Serum lipids in adult male mice after maternal and postweaning high-fat diet

Dams were fed a high-fat or control diet during gestation, and in some groups through lactation too. Their male offspring were then raised on control or high-fat diet, and serum was profiled at 11–12 weeks of age. The study links maternal obesity to altered Kupffer cell development and fatty liver in the offspring.

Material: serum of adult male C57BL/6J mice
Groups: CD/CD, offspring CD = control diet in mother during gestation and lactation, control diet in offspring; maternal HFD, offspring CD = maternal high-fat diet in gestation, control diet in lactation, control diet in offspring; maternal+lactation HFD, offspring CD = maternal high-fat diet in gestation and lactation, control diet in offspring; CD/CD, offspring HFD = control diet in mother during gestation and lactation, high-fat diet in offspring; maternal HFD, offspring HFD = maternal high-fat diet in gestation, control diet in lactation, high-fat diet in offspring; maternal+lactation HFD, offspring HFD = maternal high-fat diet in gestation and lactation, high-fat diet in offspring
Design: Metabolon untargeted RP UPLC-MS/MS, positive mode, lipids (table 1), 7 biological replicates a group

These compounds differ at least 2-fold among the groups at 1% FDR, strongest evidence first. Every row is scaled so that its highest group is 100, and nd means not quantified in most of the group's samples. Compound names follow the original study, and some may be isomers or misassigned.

compound,"CD/CD, offspring CD","maternal HFD, offspring CD","maternal+lactation HFD, offspring CD","CD/CD, offspring HFD","maternal HFD, offspring HFD","maternal+lactation HFD, offspring HFD"
PI 18:0/18:1 (tentative),14,8,10,93,100,89
SM 39:1;O2 (tentative),28,30,11,100,78,70
CAR 24:0 (tentative),27,24,24,100,80,89
Cer 18:0;O3/16:0,22,21,24,86,100,84
CAR 18:0,28,31,31,100,96,95
Cer 18:0;O2/16:0,20,18,23,79,100,93
SM 37:1;O2 (tentative),31,32,23,100,87,75
PE P-18:0/18:1,36,33,30,94,87,100
PE 18:0/18:1,27,23,38,100,84,83
PI 16:0/18:1 (tentative),24,27,25,88,100,88
SM 36:0;O2 (tentative),32,31,38,100,93,98
Cer 18:1;O2/18:0 (tentative),23,40,27,67,100,62
SM 18:1;O2/22:0 (tentative),42,45,15,100,88,67
HexCer 38:1;O2 (tentative),32,77,12,72,100,64
SM 39:2;O2 (tentative),43,70,17,93,100,77
LPC 20:0,56,59,23,100,74,72
PC 18:2/20:4 (tentative),58,64,27,100,98,95
CAR 12:1,30,26,55,74,85,100
PC 18:0/18:0,42,76,21,96,100,86
SM 40:2;O2 (tentative),61,73,28,88,100,72
PC 38:2 (tentative),62,71,30,100,91,93
PI 18:0/18:2,35,44,37,96,100,96
PC 16:0/18:3 (tentative),64,77,33,100,96,76
HexCer 18:1;O2/18:0,35,74,32,86,100,88
PC 18:0/20:3 (tentative),68,100,39,84,85,68
SM 40:3;O2 (tentative),64,90,37,77,100,82
Stearoylcholine (tentative),100,48,28,85,85,82
CAR 12:0,42,39,76,92,84,100
HexCer 41:2;O2 (tentative),79,80,32,72,100,84
PC 16:0/16:1 (tentative),62,100,54,43,54,42
LPC 16:1 (tentative),87,100,75,53,52,47

Ceramides, phosphatidylinositols, long-chain acylcarnitines such as C18 and C24, and several sphingomyelins are several-fold higher in offspring fed high-fat diet, whatever the maternal diet. Offspring of dams fed high-fat diet through both gestation and lactation, then kept on control diet, have the lowest levels of several sphingomyelins and hexosylceramides. Many species are tentative annotations, and several are identified only at sum-composition level.